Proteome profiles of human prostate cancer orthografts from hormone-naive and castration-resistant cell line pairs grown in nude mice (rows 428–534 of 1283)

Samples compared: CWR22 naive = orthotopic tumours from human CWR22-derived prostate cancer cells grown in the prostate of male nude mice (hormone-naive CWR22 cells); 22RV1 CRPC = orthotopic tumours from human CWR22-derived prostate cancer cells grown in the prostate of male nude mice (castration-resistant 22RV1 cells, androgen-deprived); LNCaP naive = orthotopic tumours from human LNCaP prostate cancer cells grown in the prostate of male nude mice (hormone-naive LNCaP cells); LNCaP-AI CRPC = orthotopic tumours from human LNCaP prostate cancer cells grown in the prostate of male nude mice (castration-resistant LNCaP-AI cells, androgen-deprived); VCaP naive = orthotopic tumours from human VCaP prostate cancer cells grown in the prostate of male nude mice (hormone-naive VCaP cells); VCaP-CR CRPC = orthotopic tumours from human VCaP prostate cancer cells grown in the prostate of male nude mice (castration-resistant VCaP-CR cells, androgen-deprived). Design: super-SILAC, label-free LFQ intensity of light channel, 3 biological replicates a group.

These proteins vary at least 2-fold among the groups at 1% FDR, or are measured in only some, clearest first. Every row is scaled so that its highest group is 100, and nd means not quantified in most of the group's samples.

FH (Fumarate hydratase, mitochondrial)	CWR22 naive = 99, 22RV1 CRPC = 100, LNCaP naive = 75, LNCaP-AI CRPC = 70, VCaP naive = 36, VCaP-CR CRPC = 24
UBR4 (E3 ubiquitin-protein ligase UBR4)	CWR22 naive = 100, 22RV1 CRPC = 86, LNCaP naive = 24, LNCaP-AI CRPC = 25, VCaP naive = 44, VCaP-CR CRPC = 33
RNF213 (E3 ubiquitin-protein ligase RNF213)	CWR22 naive = 20, 22RV1 CRPC = 34, LNCaP naive = 100, LNCaP-AI CRPC = 40, VCaP naive = 96, VCaP-CR CRPC = 80
NSUN6 (tRNA (cytosine(72)-C(5))-methyltransferase NSUN6)	CWR22 naive = 17, 22RV1 CRPC = 22, LNCaP naive = 100, LNCaP-AI CRPC = 72, VCaP naive = 66, VCaP-CR CRPC = 50
NBAS (NBAS subunit of NRZ tethering complex)	CWR22 naive = 66, 22RV1 CRPC = 62, LNCaP naive = 45, LNCaP-AI CRPC = 21, VCaP naive = 100, VCaP-CR CRPC = 72
EMC2 (ER membrane protein complex subunit 2)	CWR22 naive = 31, 22RV1 CRPC = 35, LNCaP naive = 87, LNCaP-AI CRPC = 100, VCaP naive = 39, VCaP-CR CRPC = 20
YRDC (Threonylcarbamoyl-AMP synthase)	CWR22 naive = 100, 22RV1 CRPC = 67, LNCaP naive = nd, LNCaP-AI CRPC = 98, VCaP naive = 14, VCaP-CR CRPC = nd
H1-10 (Histone H1.10)	CWR22 naive = 67, 22RV1 CRPC = 92, LNCaP naive = 41, LNCaP-AI CRPC = 28, VCaP naive = 100, VCaP-CR CRPC = 75
PYCR1 (Pyrroline-5-carboxylate reductase 1, mitochondrial)	CWR22 naive = 28, 22RV1 CRPC = 28, LNCaP naive = 44, LNCaP-AI CRPC = 54, VCaP naive = 100, VCaP-CR CRPC = 77
PUS7 (Pseudouridylate synthase 7 homolog)	CWR22 naive = 69, 22RV1 CRPC = 100, LNCaP naive = 29, LNCaP-AI CRPC = 31, VCaP naive = 82, VCaP-CR CRPC = 86
NDUFA5 (NADH dehydrogenase [ubiquinone] 1 alpha subcomplex subunit 5)	CWR22 naive = 84, 22RV1 CRPC = 100, LNCaP naive = 33, LNCaP-AI CRPC = 68, VCaP naive = 35, VCaP-CR CRPC = 24
ABCB6 (ATP-binding cassette sub-family B member 6)	CWR22 naive = 72, 22RV1 CRPC = 29, LNCaP naive = 53, LNCaP-AI CRPC = 21, VCaP naive = 100, VCaP-CR CRPC = 77
HEMK2 (Methyltransferase HEMK2)	CWR22 naive = 18, 22RV1 CRPC = nd, LNCaP naive = nd, LNCaP-AI CRPC = 14, VCaP naive = 90, VCaP-CR CRPC = 100
FAM83H (Protein FAM83H)	CWR22 naive = 22, 22RV1 CRPC = 38, LNCaP naive = 27, LNCaP-AI CRPC = 12, VCaP naive = 97, VCaP-CR CRPC = 100
LAMA5 (Laminin subunit alpha-5)	CWR22 naive = 20, 22RV1 CRPC = 33, LNCaP naive = 100, LNCaP-AI CRPC = 66, VCaP naive = 27, VCaP-CR CRPC = 18
DKC1 (H/ACA ribonucleoprotein complex subunit DKC1)	CWR22 naive = 36, 22RV1 CRPC = 30, LNCaP naive = 27, LNCaP-AI CRPC = 29, VCaP naive = 69, VCaP-CR CRPC = 100
PRKDC (DNA-dependent protein kinase catalytic subunit)	CWR22 naive = 78, 22RV1 CRPC = 100, LNCaP naive = 34, LNCaP-AI CRPC = 56, VCaP naive = 100, VCaP-CR CRPC = 87
ABHD11 (sn-1-specific diacylglycerol lipase ABHD11)	CWR22 naive = 86, 22RV1 CRPC = 65, LNCaP naive = 39, LNCaP-AI CRPC = 100, VCaP naive = 45, VCaP-CR CRPC = 27
TIGAR (Fructose-2,6-bisphosphatase TIGAR)	CWR22 naive = 25, 22RV1 CRPC = 35, LNCaP naive = 86, LNCaP-AI CRPC = 56, VCaP naive = 85, VCaP-CR CRPC = 100
NIBAN2 (Protein Niban 2)	CWR22 naive = 28, 22RV1 CRPC = 19, LNCaP naive = 41, LNCaP-AI CRPC = 38, VCaP naive = 100, VCaP-CR CRPC = 67
RNH1 (Ribonuclease inhibitor)	CWR22 naive = 79, 22RV1 CRPC = 100, LNCaP naive = 35, LNCaP-AI CRPC = 84, VCaP naive = 26, VCaP-CR CRPC = 30
UBA5 (Ubiquitin-like modifier-activating enzyme 5)	CWR22 naive = 50, 22RV1 CRPC = 100, LNCaP naive = 29, LNCaP-AI CRPC = 58, VCaP naive = 26, VCaP-CR CRPC = 23
CASZ1 (Zinc finger protein castor homolog 1)	CWR22 naive = 27, 22RV1 CRPC = nd, LNCaP naive = 17, LNCaP-AI CRPC = nd, VCaP naive = 81, VCaP-CR CRPC = 100
AHNAK (Neuroblast differentiation-associated protein AHNAK)	CWR22 naive = 94, 22RV1 CRPC = 26, LNCaP naive = 75, LNCaP-AI CRPC = 100, VCaP naive = 44, VCaP-CR CRPC = 64
SIRT5 (NAD-dependent protein deacylase sirtuin-5, mitochondrial)	CWR22 naive = 62, 22RV1 CRPC = 65, LNCaP naive = 67, LNCaP-AI CRPC = 100, VCaP naive = 14, VCaP-CR CRPC = 22
HEBP2 (Heme-binding protein 2)	CWR22 naive = 100, 22RV1 CRPC = 45, LNCaP naive = 44, LNCaP-AI CRPC = 48, VCaP naive = 19, VCaP-CR CRPC = 36
IMPA1 (Inositol monophosphatase 1)	CWR22 naive = 38, 22RV1 CRPC = 33, LNCaP naive = 41, LNCaP-AI CRPC = 15, VCaP naive = 56, VCaP-CR CRPC = 100
PTK2 (Focal adhesion kinase 1)	CWR22 naive = 24, 22RV1 CRPC = nd, LNCaP naive = 24, LNCaP-AI CRPC = 15, VCaP naive = 100, VCaP-CR CRPC = 81
POR (NADPH--cytochrome P450 reductase)	CWR22 naive = 68, 22RV1 CRPC = 100, LNCaP naive = 44, LNCaP-AI CRPC = 57, VCaP naive = 36, VCaP-CR CRPC = 23
SCARB2 (Lysosome membrane protein 2)	CWR22 naive = 33, 22RV1 CRPC = 24, LNCaP naive = 33, LNCaP-AI CRPC = 61, VCaP naive = 100, VCaP-CR CRPC = 64
HNRNPLL (Heterogeneous nuclear ribonucleoprotein L-like)	CWR22 naive = 30, 22RV1 CRPC = 57, LNCaP naive = 26, LNCaP-AI CRPC = 64, VCaP naive = 88, VCaP-CR CRPC = 100
HMGB2 (High mobility group protein B2)	CWR22 naive = 100, 22RV1 CRPC = 27, LNCaP naive = 30, LNCaP-AI CRPC = 19, VCaP naive = 79, VCaP-CR CRPC = 55
NMT1 (Glycylpeptide N-tetradecanoyltransferase 1)	CWR22 naive = 44, 22RV1 CRPC = 53, LNCaP naive = 33, LNCaP-AI CRPC = 18, VCaP naive = 95, VCaP-CR CRPC = 100
CLGN (Calmegin)	CWR22 naive = 76, 22RV1 CRPC = 34, LNCaP naive = 86, LNCaP-AI CRPC = 32, VCaP naive = 100, VCaP-CR CRPC = 64
ATP6V1A (V-type proton ATPase catalytic subunit A)	CWR22 naive = 98, 22RV1 CRPC = 87, LNCaP naive = 54, LNCaP-AI CRPC = 100, VCaP naive = 27, VCaP-CR CRPC = 31
PYGB (Glycogen phosphorylase, brain form)	CWR22 naive = 71, 22RV1 CRPC = 14, LNCaP naive = nd, LNCaP-AI CRPC = 100, VCaP naive = nd, VCaP-CR CRPC = nd
IGFBP2 (Insulin-like growth factor-binding protein 2)	CWR22 naive = 11, 22RV1 CRPC = 100, LNCaP naive = 24, LNCaP-AI CRPC = 19, VCaP naive = 17, VCaP-CR CRPC = nd
CAPN1 (Calpain-1 catalytic subunit)	CWR22 naive = 23, 22RV1 CRPC = 26, LNCaP naive = 62, LNCaP-AI CRPC = 41, VCaP naive = 55, VCaP-CR CRPC = 100
NDRG1 (Protein NDRG1)	CWR22 naive = 52, 22RV1 CRPC = 28, LNCaP naive = 24, LNCaP-AI CRPC = 46, VCaP naive = 100, VCaP-CR CRPC = 76
COX11 (Cytochrome c oxidase assembly protein COX11, mitochondrial)	CWR22 naive = 54, 22RV1 CRPC = 59, LNCaP naive = nd, LNCaP-AI CRPC = 100, VCaP naive = nd, VCaP-CR CRPC = 17
RPS27A (Ubiquitin-ribosomal protein eS31 fusion protein)	CWR22 naive = 57, 22RV1 CRPC = 100, LNCaP naive = 19, LNCaP-AI CRPC = 68, VCaP naive = 87, VCaP-CR CRPC = 94
CRACR2B (EF-hand calcium-binding domain-containing protein 4A)	CWR22 naive = nd, 22RV1 CRPC = nd, LNCaP naive = 14, LNCaP-AI CRPC = 100, VCaP naive = nd, VCaP-CR CRPC = nd
GLUD1/GLUD2 (Glutamate dehydrogenase 1, mitochondrial)	CWR22 naive = 100, 22RV1 CRPC = 23, LNCaP naive = 23, LNCaP-AI CRPC = 23, VCaP naive = 87, VCaP-CR CRPC = 81
UPF1 (Regulator of nonsense transcripts 1)	CWR22 naive = 16, 22RV1 CRPC = 36, LNCaP naive = 67, LNCaP-AI CRPC = 84, VCaP naive = 100, VCaP-CR CRPC = 61
LMNA (Prelamin-A/C)	CWR22 naive = 22, 22RV1 CRPC = 100, LNCaP naive = nd, LNCaP-AI CRPC = 11, VCaP naive = nd, VCaP-CR CRPC = nd
ERGIC1 (Endoplasmic reticulum-Golgi intermediate compartment protein 1)	CWR22 naive = 100, 22RV1 CRPC = 43, LNCaP naive = 85, LNCaP-AI CRPC = 71, VCaP naive = 53, VCaP-CR CRPC = 11
CNP (2',3'-cyclic-nucleotide 3'-phosphodiesterase)	CWR22 naive = 47, 22RV1 CRPC = 100, LNCaP naive = 40, LNCaP-AI CRPC = 29, VCaP naive = 53, VCaP-CR CRPC = 39
PLGRKT (Plasminogen receptor (KT))	CWR22 naive = 84, 22RV1 CRPC = 31, LNCaP naive = 32, LNCaP-AI CRPC = 100, VCaP naive = 17, VCaP-CR CRPC = 25
IFT81 (Intraflagellar transport protein 81 homolog)	CWR22 naive = 9, 22RV1 CRPC = 34, LNCaP naive = nd, LNCaP-AI CRPC = 20, VCaP naive = 44, VCaP-CR CRPC = 100
DNASE2 (Deoxyribonuclease-2-alpha)	CWR22 naive = 42, 22RV1 CRPC = 45, LNCaP naive = 61, LNCaP-AI CRPC = 100, VCaP naive = 10, VCaP-CR CRPC = 19
TMPO (Lamina-associated polypeptide 2, isoform alpha)	CWR22 naive = 100, 22RV1 CRPC = 53, LNCaP naive = 29, LNCaP-AI CRPC = 29, VCaP naive = 51, VCaP-CR CRPC = 40
PUF60 (Poly(U)-binding-splicing factor PUF60)	CWR22 naive = 33, 22RV1 CRPC = 11, LNCaP naive = nd, LNCaP-AI CRPC = nd, VCaP naive = 75, VCaP-CR CRPC = 100
ADPGK (ADP-dependent glucokinase)	CWR22 naive = 46, 22RV1 CRPC = 40, LNCaP naive = 100, LNCaP-AI CRPC = 28, VCaP naive = 77, VCaP-CR CRPC = 61
SMPDL3B (Acid sphingomyelinase-like phosphodiesterase 3b)	CWR22 naive = 22, 22RV1 CRPC = 41, LNCaP naive = 100, LNCaP-AI CRPC = 49, VCaP naive = 47, VCaP-CR CRPC = 53
PNPLA2 (Patatin-like phospholipase domain-containing protein 2)	CWR22 naive = 33, 22RV1 CRPC = 41, LNCaP naive = 80, LNCaP-AI CRPC = 100, VCaP naive = 27, VCaP-CR CRPC = 15
EBP (3-beta-hydroxysteroid-Delta(8),Delta(7)-isomerase)	CWR22 naive = 100, 22RV1 CRPC = 57, LNCaP naive = 58, LNCaP-AI CRPC = 53, VCaP naive = 75, VCaP-CR CRPC = 15
TMEM30A (Cell cycle control protein 50A)	CWR22 naive = 36, 22RV1 CRPC = 21, LNCaP naive = 40, LNCaP-AI CRPC = 61, VCaP naive = 82, VCaP-CR CRPC = 100
NUB1 (NEDD8 ultimate buster 1)	CWR22 naive = 29, 22RV1 CRPC = 25, LNCaP naive = 33, LNCaP-AI CRPC = 34, VCaP naive = 100, VCaP-CR CRPC = 92
SLC7A1 (High affinity cationic amino acid transporter 1)	CWR22 naive = 12, 22RV1 CRPC = 20, LNCaP naive = 37, LNCaP-AI CRPC = 100, VCaP naive = 27, VCaP-CR CRPC = 29
CERS4 (Ceramide synthase 4)	CWR22 naive = 13, 22RV1 CRPC = 29, LNCaP naive = 100, LNCaP-AI CRPC = 59, VCaP naive = 27, VCaP-CR CRPC = 24
ZBTB7B (Zinc finger and BTB domain-containing protein 7B)	CWR22 naive = 13, 22RV1 CRPC = nd, LNCaP naive = nd, LNCaP-AI CRPC = nd, VCaP naive = 100, VCaP-CR CRPC = 91
ACAA2 (3-ketoacyl-CoA thiolase, mitochondrial)	CWR22 naive = nd, 22RV1 CRPC = 14, LNCaP naive = nd, LNCaP-AI CRPC = 20, VCaP naive = 66, VCaP-CR CRPC = 100
APEH (Acylamino-acid-releasing enzyme)	CWR22 naive = 30, 22RV1 CRPC = 31, LNCaP naive = 100, LNCaP-AI CRPC = 88, VCaP naive = 76, VCaP-CR CRPC = 100
AGPAT5 (1-acyl-sn-glycerol-3-phosphate acyltransferase epsilon)	CWR22 naive = 100, 22RV1 CRPC = 88, LNCaP naive = 44, LNCaP-AI CRPC = 19, VCaP naive = 20, VCaP-CR CRPC = 34
ABCB10 (ATP-binding cassette sub-family B member 10, mitochondrial)	CWR22 naive = 39, 22RV1 CRPC = 100, LNCaP naive = 22, LNCaP-AI CRPC = 24, VCaP naive = 29, VCaP-CR CRPC = 22
HIBADH (3-hydroxyisobutyrate dehydrogenase, mitochondrial)	CWR22 naive = 100, 22RV1 CRPC = 74, LNCaP naive = 41, LNCaP-AI CRPC = 68, VCaP naive = 12, VCaP-CR CRPC = 44
TMEM87A (Transmembrane protein 87A)	CWR22 naive = 100, 22RV1 CRPC = 75, LNCaP naive = 47, LNCaP-AI CRPC = 74, VCaP naive = 16, VCaP-CR CRPC = 44
TRIP11 (Thyroid receptor-interacting protein 11)	CWR22 naive = 23, 22RV1 CRPC = 34, LNCaP naive = 59, LNCaP-AI CRPC = 100, VCaP naive = 35, VCaP-CR CRPC = 50
ACP6 (Lysophosphatidic acid phosphatase type 6)	CWR22 naive = 24, 22RV1 CRPC = 26, LNCaP naive = 46, LNCaP-AI CRPC = 35, VCaP naive = 62, VCaP-CR CRPC = 100
MTARC2 (Mitochondrial amidoxime reducing component 2)	CWR22 naive = 16, 22RV1 CRPC = 100, LNCaP naive = nd, LNCaP-AI CRPC = 68, VCaP naive = nd, VCaP-CR CRPC = nd
CTSD (Cathepsin D)	CWR22 naive = 35, 22RV1 CRPC = 25, LNCaP naive = 62, LNCaP-AI CRPC = 100, VCaP naive = 26, VCaP-CR CRPC = 42
TIMM50 (Mitochondrial import inner membrane translocase subunit TIM50)	CWR22 naive = 34, 22RV1 CRPC = 28, LNCaP naive = 100, LNCaP-AI CRPC = 98, VCaP naive = 72, VCaP-CR CRPC = 54
GRK2 (Beta-adrenergic receptor kinase 1)	CWR22 naive = nd, 22RV1 CRPC = 24, LNCaP naive = 24, LNCaP-AI CRPC = 20, VCaP naive = 100, VCaP-CR CRPC = 71
CHTF18 (Chromosome transmission fidelity protein 18 homolog)	CWR22 naive = 85, 22RV1 CRPC = 94, LNCaP naive = 100, LNCaP-AI CRPC = 70, VCaP naive = 37, VCaP-CR CRPC = 17
LASP1 (LIM and SH3 domain protein 1)	CWR22 naive = 46, 22RV1 CRPC = 23, LNCaP naive = 14, LNCaP-AI CRPC = 100, VCaP naive = nd, VCaP-CR CRPC = nd
CEP97 (Centrosomal protein of 97 kDa)	CWR22 naive = 60, 22RV1 CRPC = 100, LNCaP naive = 60, LNCaP-AI CRPC = 41, VCaP naive = 32, VCaP-CR CRPC = 20
STIM1 (Stromal interaction molecule 1)	CWR22 naive = 54, 22RV1 CRPC = 28, LNCaP naive = 100, LNCaP-AI CRPC = 87, VCaP naive = 31, VCaP-CR CRPC = 20
EFL1 (Elongation factor-like GTPase 1)	CWR22 naive = 38, 22RV1 CRPC = 37, LNCaP naive = 61, LNCaP-AI CRPC = 23, VCaP naive = 100, VCaP-CR CRPC = 92
SLC9A1 (Sodium/hydrogen exchanger 1)	CWR22 naive = 31, 22RV1 CRPC = 87, LNCaP naive = 58, LNCaP-AI CRPC = 100, VCaP naive = 31, VCaP-CR CRPC = 15
CD2AP (CD2-associated protein)	CWR22 naive = 55, 22RV1 CRPC = 98, LNCaP naive = 35, LNCaP-AI CRPC = 31, VCaP naive = 100, VCaP-CR CRPC = 98
DNPH1 (5-hydroxymethyl-dUMP N-hydrolase)	CWR22 naive = 66, 22RV1 CRPC = 100, LNCaP naive = 19, LNCaP-AI CRPC = 69, VCaP naive = 49, VCaP-CR CRPC = 60
TSN (Translin)	CWR22 naive = 30, 22RV1 CRPC = 24, LNCaP naive = 64, LNCaP-AI CRPC = 91, VCaP naive = 87, VCaP-CR CRPC = 100
PGP (Glycerol-3-phosphate phosphatase)	CWR22 naive = 71, 22RV1 CRPC = 70, LNCaP naive = 100, LNCaP-AI CRPC = 77, VCaP naive = 23, VCaP-CR CRPC = 24
RNASET2 (Ribonuclease T2)	CWR22 naive = 24, 22RV1 CRPC = 40, LNCaP naive = 100, LNCaP-AI CRPC = 73, VCaP naive = 27, VCaP-CR CRPC = 29
MBOAT7 (Membrane-bound acylglycerophosphatidylinositol O-acyltransferase MBOAT7)	CWR22 naive = 60, 22RV1 CRPC = 100, LNCaP naive = 67, LNCaP-AI CRPC = 66, VCaP naive = 28, VCaP-CR CRPC = 18
ELP1 (Elongator complex protein 1)	CWR22 naive = 100, 22RV1 CRPC = 91, LNCaP naive = 23, LNCaP-AI CRPC = 37, VCaP naive = 86, VCaP-CR CRPC = 91
ATP6AP1 (V-type proton ATPase subunit S1)	CWR22 naive = 33, 22RV1 CRPC = 44, LNCaP naive = 100, LNCaP-AI CRPC = 68, VCaP naive = 20, VCaP-CR CRPC = 17
STUB1 (E3 ubiquitin-protein ligase CHIP)	CWR22 naive = 100, 22RV1 CRPC = 84, LNCaP naive = 91, LNCaP-AI CRPC = 93, VCaP naive = 23, VCaP-CR CRPC = 37
EMD (Emerin)	CWR22 naive = 100, 22RV1 CRPC = 46, LNCaP naive = 54, LNCaP-AI CRPC = 43, VCaP naive = 36, VCaP-CR CRPC = 26
ZC3HAV1L (Zinc finger CCCH-type antiviral protein 1-like)	CWR22 naive = 33, 22RV1 CRPC = 28, LNCaP naive = 22, LNCaP-AI CRPC = nd, VCaP naive = 100, VCaP-CR CRPC = 73
GOSR1 (Golgi SNAP receptor complex member 1)	CWR22 naive = 35, 22RV1 CRPC = 28, LNCaP naive = 47, LNCaP-AI CRPC = 39, VCaP naive = 95, VCaP-CR CRPC = 100
STEAP1 (STEAP1 protein)	CWR22 naive = nd, 22RV1 CRPC = nd, LNCaP naive = 100, LNCaP-AI CRPC = nd, VCaP naive = 11, VCaP-CR CRPC = 47
ACBD5 (Acyl-CoA-binding domain-containing protein 5)	CWR22 naive = 100, 22RV1 CRPC = 81, LNCaP naive = 20, LNCaP-AI CRPC = 29, VCaP naive = 28, VCaP-CR CRPC = 25
HSDL2 (Hydroxysteroid dehydrogenase-like protein 2)	CWR22 naive = 35, 22RV1 CRPC = 96, LNCaP naive = 41, LNCaP-AI CRPC = 100, VCaP naive = 32, VCaP-CR CRPC = 25
SCPEP1 (Retinoid-inducible serine carboxypeptidase)	CWR22 naive = 15, 22RV1 CRPC = 22, LNCaP naive = 100, LNCaP-AI CRPC = 67, VCaP naive = 13, VCaP-CR CRPC = 35
TXNDC5 (Thioredoxin domain-containing protein 5)	CWR22 naive = 68, 22RV1 CRPC = 100, LNCaP naive = 64, LNCaP-AI CRPC = 64, VCaP naive = 36, VCaP-CR CRPC = 28
PTPMT1 (Phosphatidylglycerophosphatase and protein-tyrosine phosphatase 1)	CWR22 naive = 67, 22RV1 CRPC = 51, LNCaP naive = 58, LNCaP-AI CRPC = 100, VCaP naive = nd, VCaP-CR CRPC = 13
QDPR (Dihydropteridine reductase)	CWR22 naive = 15, 22RV1 CRPC = 17, LNCaP naive = 32, LNCaP-AI CRPC = 36, VCaP naive = 59, VCaP-CR CRPC = 100
VIL1 (Villin-1)	CWR22 naive = 14, 22RV1 CRPC = 100, LNCaP naive = nd, LNCaP-AI CRPC = nd, VCaP naive = nd, VCaP-CR CRPC = nd
KRT18 (Keratin, type I cytoskeletal 18)	CWR22 naive = 100, 22RV1 CRPC = 30, LNCaP naive = 52, LNCaP-AI CRPC = 59, VCaP naive = 39, VCaP-CR CRPC = 40
PML (Protein PML)	CWR22 naive = nd, 22RV1 CRPC = nd, LNCaP naive = nd, LNCaP-AI CRPC = 16, VCaP naive = 55, VCaP-CR CRPC = 100
HGH1 (Protein HGH1 homolog)	CWR22 naive = 52, 22RV1 CRPC = 88, LNCaP naive = 21, LNCaP-AI CRPC = 66, VCaP naive = 99, VCaP-CR CRPC = 100
PSAT1 (Phosphoserine aminotransferase)	CWR22 naive = 40, 22RV1 CRPC = 34, LNCaP naive = 100, LNCaP-AI CRPC = 80, VCaP naive = 36, VCaP-CR CRPC = 56
FAAH (Fatty-acid amide hydrolase 1)	CWR22 naive = 39, 22RV1 CRPC = 32, LNCaP naive = 100, LNCaP-AI CRPC = 81, VCaP naive = 61, VCaP-CR CRPC = 28
SCYL1 (N-terminal kinase-like protein)	CWR22 naive = 41, 22RV1 CRPC = 29, LNCaP naive = 38, LNCaP-AI CRPC = 34, VCaP naive = 100, VCaP-CR CRPC = 88
TRPM4 (Transient receptor potential cation channel subfamily M member 4)	CWR22 naive = 100, 22RV1 CRPC = 13, LNCaP naive = 11, LNCaP-AI CRPC = 29, VCaP naive = 34, VCaP-CR CRPC = 26
ALDOA (Fructose-bisphosphate aldolase A)	CWR22 naive = 63, 22RV1 CRPC = 81, LNCaP naive = 90, LNCaP-AI CRPC = 100, VCaP naive = 38, VCaP-CR CRPC = 31